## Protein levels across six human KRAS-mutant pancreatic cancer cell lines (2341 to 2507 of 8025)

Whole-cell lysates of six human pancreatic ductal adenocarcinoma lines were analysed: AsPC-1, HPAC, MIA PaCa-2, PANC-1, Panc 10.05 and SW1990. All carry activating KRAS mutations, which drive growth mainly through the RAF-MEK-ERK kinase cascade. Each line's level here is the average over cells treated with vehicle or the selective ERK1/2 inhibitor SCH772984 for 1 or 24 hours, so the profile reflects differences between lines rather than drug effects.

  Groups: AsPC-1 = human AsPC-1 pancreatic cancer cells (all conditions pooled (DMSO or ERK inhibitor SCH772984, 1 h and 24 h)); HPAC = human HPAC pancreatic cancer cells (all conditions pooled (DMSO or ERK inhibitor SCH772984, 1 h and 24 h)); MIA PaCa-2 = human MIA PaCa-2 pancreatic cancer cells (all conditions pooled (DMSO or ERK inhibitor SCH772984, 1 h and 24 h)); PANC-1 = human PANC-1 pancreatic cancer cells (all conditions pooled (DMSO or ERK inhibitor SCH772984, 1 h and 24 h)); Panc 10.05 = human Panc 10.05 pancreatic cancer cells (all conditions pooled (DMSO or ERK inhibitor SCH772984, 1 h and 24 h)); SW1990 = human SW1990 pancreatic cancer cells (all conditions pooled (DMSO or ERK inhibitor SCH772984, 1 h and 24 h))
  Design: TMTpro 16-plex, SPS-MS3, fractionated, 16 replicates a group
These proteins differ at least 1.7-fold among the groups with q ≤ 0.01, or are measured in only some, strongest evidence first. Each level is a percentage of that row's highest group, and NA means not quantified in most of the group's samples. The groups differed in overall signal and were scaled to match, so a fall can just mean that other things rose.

Gene	Accession	Description	AsPC-1	HPAC	MIA PaCa-2	PANC-1	Panc 10.05	SW1990
CAMLG	P49069	Guided entry of tail-anchored proteins factor CAMLG	39	8	17	12	100	16
KBTBD4	Q9NVX7	Kelch repeat and BTB domain-containing protein 4	47	8	100	58	NA	41
EHBP1	Q8NDI1	EH domain-binding protein 1	100	8	65	39	10	45
AMPD3	Q01432	AMP deaminase 3	25	100	28	11	8	22
HS2ST1	Q7LGA3	Heparan sulfate 2-O-sulfotransferase 1	34	36	21	41	100	8
DIS3L	Q8TF46	DIS3-like exonuclease 1	8	NA	76	NA	27	100
TTC39C	Q8N584	Tetratricopeptide repeat protein 39C	8	100	26	76	50	91
RGS10	O43665	Regulator of G-protein signaling 10	20	8	63	100	34	41
DDX11	Q96FC9	ATP-dependent DNA helicase DDX11	9	21	28	100	8	25
ETFDH	Q16134	Electron transfer flavoprotein-ubiquinone oxidoreductase, mitochondrial	42	100	34	93	86	8
UBE3B	Q7Z3V4	Ubiquitin-protein ligase E3B	24	NA	8	10	100	NA
ATP11B	Q9Y2G3	Phospholipid-transporting ATPase IF	100	25	8	41	41	38
HERC1	Q15751	Probable E3 ubiquitin-protein ligase HERC1	8	27	100	21	26	29
DROSHA	Q9NRR4	Ribonuclease 3	15	82	100	21	8	20
RNFT1	Q5M7Z0	E3 ubiquitin-protein ligase RNFT1	20	10	NA	100	NA	8
UBIAD1	Q9Y5Z9	UbiA prenyltransferase domain-containing protein 1	8	100	75	16	NA	12
IER3IP1	Q9Y5U9	Immediate early response 3-interacting protein 1	100	40	8	21	48	13
SLC67A1	Q96BI1	Solute carrier family 67 member A1	100	8	24	60	46	NA
RPUSD4	Q96CM3	Pseudouridylate synthase RPUSD4, mitochondrial	35	54	48	100	11	8
DCP2	Q8IU60	m7GpppN-mRNA hydrolase	15	8	23	100	18	42
TGM2	P21980	Protein-glutamine gamma-glutamyltransferase 2	44	10	11	8	35	100
PHF20L1	A8MW92	PHD finger protein 20-like protein 1	67	8	100	43	54	60
FAM193A	P78312	Protein FAM193A	NA	100	NA	NA	87	8
PRKAB1	Q9Y478	5'-AMP-activated protein kinase subunit beta-1	100	26	8	56	55	9
GNPTAB	Q3T906	N-acetylglucosamine-1-phosphotransferase subunits alpha/beta	100	8	19	82	88	47
NCS1	P62166	Neuronal calcium sensor 1	8	35	100	21	63	22
CELSR1	Q9NYQ6	Cadherin EGF LAG seven-pass G-type receptor 1	NA	8	NA	71	100	NA
SIPA1L3	O60292	Signal-induced proliferation-associated 1-like protein 3	14	8	12	24	48	100
AUH	Q13825	Methylglutaconyl-CoA hydratase, mitochondrial	100	58	42	8	47	17
PEX6	Q13608	Peroxisomal ATPase PEX6	67	16	8	29	100	82
GALNT1	Q10472	Polypeptide N-acetylgalactosaminyltransferase 1	100	67	39	66	8	9
DOCK2	Q92608	Dedicator of cytokinesis protein 2	51	8	79	100	NA	66
CROT	Q9UKG9	Peroxisomal carnitine O-octanoyltransferase	98	NA	8	100	72	51
SLC25A46	Q96AG3	Mitochondrial outer membrane protein SLC25A46	100	73	87	85	8	31
ANP32B	Q92688	Acidic leucine-rich nuclear phosphoprotein 32 family member B	33	100	41	24	59	8
TUBGCP4	Q9UGJ1	Gamma-tubulin complex component 4	18	23	23	13	100	8
AGTPBP1	Q9UPW5	Cytosolic carboxypeptidase 1	92	9	100	61	8	NA
RNF41	Q9H4P4	E3 ubiquitin-protein ligase NRDP1	8	9	32	28	9	100
CTSS	P25774	Cathepsin S	100	75	NA	NA	NA	6
FNDC3A	Q9Y2H6	Fibronectin type-III domain-containing protein 3A	84	8	24	20	31	100
NDUFS5	O43920	NADH dehydrogenase [ubiquinone] iron-sulfur protein 5	24	79	54	100	42	8
VKORC1	Q9BQB6	Vitamin K epoxide reductase complex subunit 1	8	34	38	30	100	20
RAB9A	P51151	Ras-related protein Rab-9A	8	28	100	12	25	33
NT5DC2	Q9H857	5'-nucleotidase domain-containing protein 2	8	100	56	40	97	14
SH3BGRL2	Q9UJC5	SH3 domain-binding glutamic acid-rich-like protein 2	77	100	NA	31	9	8
FANCA	O15360	Fanconi anemia group A protein	8	NA	68	NA	100	22
ALPK1	Q96QP1	Alpha-protein kinase 1	8	NA	NA	NA	100	NA
CACFD1	Q9UGQ2	Calcium channel flower homolog	90	100	7	NA	NA	NA
ACOT7	O00154	Cytosolic acyl coenzyme A thioester hydrolase	24	11	39	31	8	100
WDR4	P57081	tRNA (guanine-N(7)-)-methyltransferase non-catalytic subunit WDR4	47	100	40	57	29	8
PLXNA2/PLXNA4	O75051	Plexin-A2	8	64	NA	100	22	48
MARF1	Q9Y4F3	Meiosis regulator and mRNA stability factor 1	81	8	12	100	25	33
SS18	Q15532	Protein SSXT	16	38	8	79	100	23
YIF1A	O95070	Protein YIF1A	53	58	18	8	100	16
DHRS11	Q6UWP2	Dehydrogenase/reductase SDR family member 11	43	8	44	NA	88	100
B3GNTL1	Q67FW5	Queuosine-tRNA galactosyltransferase	100	NA	8	NA	NA	NA
SLC39A6	Q13433	Zinc transporter ZIP6	14	100	44	8	12	NA
BRD7	Q9NPI1	Bromodomain-containing protein 7	16	50	76	8	33	100
GXYLT1	Q4G148	Glucoside xylosyltransferase 1	100	14	8	42	NA	58
PLOD1	Q02809	Procollagen-lysine,2-oxoglutarate 5-dioxygenase 1	36	26	100	48	8	36
SEC24D	O94855	Protein transport protein Sec24D	30	20	11	20	8	100
TYK2	P29597	Non-receptor tyrosine-protein kinase TYK2	26	8	100	NA	54	97
STRA6	Q9BX79	Receptor for retinol uptake STRA6	50	100	90	NA	NA	8
NCBP2	P52298	Nuclear cap-binding protein subunit 2	40	51	100	41	8	27
AGAP3	Q96P47	Arf-GAP with GTPase, ANK repeat and PH domain-containing protein 3	85	79	80	100	57	8
ZNF592	Q92610	Zinc finger protein 592	40	8	44	34	26	100
SOWAHC	Q53LP3	Ankyrin repeat domain-containing protein SOWAHC	21	100	13	58	8	26
SFXN5	Q8TD22	Sideroflexin-5	NA	33	100	12	NA	8
ZNHIT1	O43257	Zinc finger HIT domain-containing protein 1	8	14	100	48	9	10
TRMT61B	Q9BVS5	tRNA (adenine(58)-N(1))-methyltransferase, mitochondrial	100	41	79	17	8	44
PMM1	Q92871	Phosphomannomutase 1	50	35	33	37	8	100
BIN3	Q9NQY0	Bridging integrator 3	8	63	33	100	92	44
SATB2	Q9UPW6	DNA-binding protein SATB2	24	NA	65	100	8	15
PYGL	P06737	Glycogen phosphorylase, liver form	NA	NA	42	8	53	100
ARB2A	Q8WUF8	Cotranscriptional regulator ARB2A	41	8	100	80	NA	53
FERMT1	Q9BQL6	Fermitin family homolog 1	100	92	12	NA	8	61
CASP6	P55212	Caspase-6	100	97	8	19	46	16
CHST14	Q8NCH0	Carbohydrate sulfotransferase 14	NA	19	53	100	8	NA
SORT1	Q99523	Sortilin	NA	100	57	81	62	8
ETHE1	O95571	Persulfide dioxygenase ETHE1, mitochondrial	100	72	10	8	47	79
CRACD	Q6ZU35	Capping protein-inhibiting regulator of actin dynamics	100	8	NA	NA	NA	NA
SOX9	P48436	Transcription factor SOX-9	8	14	100	65	27	37
MYL6B	P14649	Myosin light chain 6B	8	59	42	32	77	100
RPRD1A	Q96P16	Regulation of nuclear pre-mRNA domain-containing protein 1A	41	52	100	9	11	9
SIPA1L1	O43166	Signal-induced proliferation-associated 1-like protein 1	22	88	56	9	87	100
ENOSF1	Q7L5Y1	Mitochondrial enolase superfamily member 1	100	19	27	16	53	9
RWDD4	Q6NW29	RWD domain-containing protein 4	53	29	37	85	100	9
SHOC2	Q9UQ13	Leucine-rich repeat protein SHOC-2	22	50	21	100	74	9
PRKCA	P17252	Protein kinase C alpha type	100	68	12	69	9	23
RCOR3	Q9P2K3	REST corepressor 3	13	19	100	57	38	9
IQGAP3	Q86VI3	Ras GTPase-activating-like protein IQGAP3	100	72	29	9	46	42
ZNF195	O14628	Zinc finger protein 195	9	NA	NA	100	41	13
TRAPPC13	A5PLN9	Trafficking protein particle complex subunit 13	100	34	70	64	9	14
MIER3	Q7Z3K6	Mesoderm induction early response protein 3	50	15	9	16	100	NA
ATAD2B	Q9ULI0	ATPase family AAA domain-containing protein 2B	NA	NA	47	100	NA	9
SLC25A40	Q8TBP6	Mitochondrial glutathione transporter SLC25A40	63	81	NA	16	100	9
FLRT3	Q9NZU0	Leucine-rich repeat transmembrane protein FLRT3	100	8	NA	NA	NA	NA
CDC42BPB	Q9Y5S2	Serine/threonine-protein kinase MRCK beta	100	45	28	27	9	31
PPP1R37	O75864	Protein phosphatase 1 regulatory subunit 37	9	29	16	100	19	13
TCP11L1	Q9NUJ3	T-complex protein 11-like protein 1	72	14	36	100	9	35
DSP	P15924	Desmoplakin	60	51	10	9	100	53
INPPL1	O15357	Phosphatidylinositol 3,4,5-trisphosphate 5-phosphatase 2	100	44	52	66	9	85
BDP1	A6H8Y1	Transcription factor TFIIIB component B'' homolog	NA	46	59	9	100	11
PYROXD1	Q8WU10	Pyridine nucleotide-disulfide oxidoreductase domain-containing protein 1	65	100	NA	NA	9	37
CHKB	Q9Y259	Choline/ethanolamine kinase	63	100	NA	29	9	84
PDCL	Q13371	Phosducin-like protein	9	9	69	22	44	100
STX17	P56962	Syntaxin-17	9	61	32	36	100	23
FAM20B	O75063	Glycosaminoglycan xylosylkinase	20	100	20	29	15	9
ALDH6A1	Q02252	Methylmalonate-semialdehyde/malonate-semialdehyde dehydrogenase [acylating], mitochondrial	30	33	100	9	77	75
EFR3A	Q14156	Protein EFR3 homolog A	87	31	30	9	100	57
AKT3	Q9Y243	RAC-gamma serine/threonine-protein kinase	100	NA	9	NA	89	30
EMD	P50402	Emerin	100	15	48	58	9	62
YDJC	A8MPS7	Carbohydrate deacetylase	NA	9	100	30	NA	NA
TSEN34	Q9BSV6	tRNA-splicing endonuclease subunit Sen34	11	9	19	31	100	14
SNIP1	Q8TAD8	Smad nuclear-interacting protein 1	9	48	28	100	10	28
SHCBP1	Q8NEM2	SHC SH2 domain-binding protein 1	29	9	100	89	26	27
VPS33B	Q9H267	Vacuolar protein sorting-associated protein 33B	24	100	21	31	26	9
COQ6	Q9Y2Z9	Ubiquinone biosynthesis monooxygenase COQ6, mitochondrial	99	56	100	71	42	9
HOOK2	Q96ED9	Protein Hook homolog 2	10	9	NA	29	100	29
ATP8A1	Q9Y2Q0	Phospholipid-transporting ATPase IA	9	100	NA	30	NA	NA
FAM110C	Q1W6H9	Protein FAM110C	100	72	NA	NA	87	9
ALG2	Q9H553	Alpha-1,3/1,6-mannosyltransferase ALG2	100	30	43	9	49	37
GAN	Q9H2C0	Gigaxonin	15	84	20	9	100	12
SERINC5	Q86VE9	Serine incorporator 5	100	78	9	21	NA	15
ABLIM3	O94929	Actin-binding LIM protein 3	9	100	NA	NA	37	9
LIMK1	P53667	LIM domain kinase 1	17	NA	10	NA	100	9
HDDC3	Q8N4P3	Guanosine-3',5'-bis(diphosphate) 3'-pyrophosphohydrolase MESH1	24	14	100	9	38	64
KCTD18	Q6PI47	BTB/POZ domain-containing protein KCTD18	52	39	68	100	9	82
BRF1	Q92994	Transcription factor IIIB 90 kDa subunit	100	80	60	46	100	9
NDE1	Q9NXR1	Nuclear distribution protein nudE homolog 1	100	34	40	51	9	43
POLR3H	Q9Y535	DNA-directed RNA polymerase III subunit RPC8	100	NA	19	9	74	30
GPRIN1	Q7Z2K8	G protein-regulated inducer of neurite outgrowth 1	NA	9	100	34	93	87
MTR	Q99707	Methionine synthase	34	34	100	78	9	51
EDRF1	Q3B7T1	Erythroid differentiation-related factor 1	NA	20	100	61	9	11
MRPL13	Q9BYD1	Large ribosomal subunit protein uL13m	17	100	27	30	12	9
APIP	Q96GX9	Methylthioribulose-1-phosphate dehydratase	24	9	100	32	19	73
LZTS2	Q9BRK4	Leucine zipper putative tumor suppressor 2	NA	48	9	15	29	100
SHARPIN	Q9H0F6	Sharpin	70	23	60	100	9	40
SESTD1	Q86VW0	SEC14 domain and spectrin repeat-containing protein 1	75	100	10	9	10	36
GSTZ1	O43708	Maleylacetoacetate isomerase	71	66	35	9	100	24
SLC25A16	P16260	Solute carrier family 25 member 16	100	9	NA	14	27	NA
FAM89B	Q8N5H3	Leucine repeat adapter protein 25	100	30	13	65	9	64
TRIM23	P36406	E3 ubiquitin-protein ligase TRIM23	78	100	34	84	86	9
ALG5	Q9Y673	Dolichyl-phosphate beta-glucosyltransferase	32	100	9	15	15	21
BORCS6	Q96GS4	BLOC-1-related complex subunit 6	34	NA	67	100	38	9
ITPR1	Q14643	Inositol 1,4,5-trisphosphate-gated calcium channel ITPR1	NA	NA	16	9	33	100
CBLB	Q13191	E3 ubiquitin-protein ligase CBL-B	9	19	NA	NA	NA	100
FKBPL	Q9UIM3	FK506-binding protein-like	9	11	24	25	9	100
SETD1A	O15047	Histone-lysine N-methyltransferase SETD1A	22	21	100	9	51	16
CHN1	P15882	N-chimaerin	NA	NA	NA	100	NA	9
MIF4GD	A9UHW6	MIF4G domain-containing protein	19	9	100	66	49	58
SLC9A1	P19634	Sodium/hydrogen exchanger 1	100	55	9	36	32	20
EMC9	Q9Y3B6	ER membrane protein complex subunit 9	9	NA	20	100	NA	NA
GOLT1B	Q9Y3E0	Vesicle transport protein GOT1B	34	100	34	9	17	29
TRIT1	Q9H3H1	tRNA dimethylallyltransferase	24	41	9	100	51	50
ARHGEF10L	Q9HCE6	Rho guanine nucleotide exchange factor 10-like protein	93	100	NA	NA	52	9
ASB3	Q9Y575	Ankyrin repeat and SOCS box protein 3	NA	9	100	78	NA	59
RAB3B	P20337	Ras-related protein Rab-3B	NA	NA	NA	9	100	97
CGAS	Q8N884	Cyclic GMP-AMP synthase	10	38	12	29	100	9
MGST1	P10620	Microsomal glutathione S-transferase 1	47	73	9	NA	100	27
TUBB2B	Q9BVA1	Tubulin beta-2B chain	NA	9	45	60	20	100
CKS1B	P61024	Cyclin-dependent kinases regulatory subunit 1	12	39	25	19	9	100
PTPRF	P10586	Receptor-type tyrosine-protein phosphatase F	20	67	100	9	89	18
TYMS	P04818	Thymidylate synthase	9	26	100	88	66	15
SDCBP	O00560	Syntenin-1	13	31	18	9	17	100
RIMOC1	A6NDU8	RAB7A-interacting MON1-CCZ1 complex subunit 1	38	100	58	25	20	9
BCL7C	Q8WUZ0	B-cell CLL/lymphoma 7 protein family member C	15	35	52	9	26	100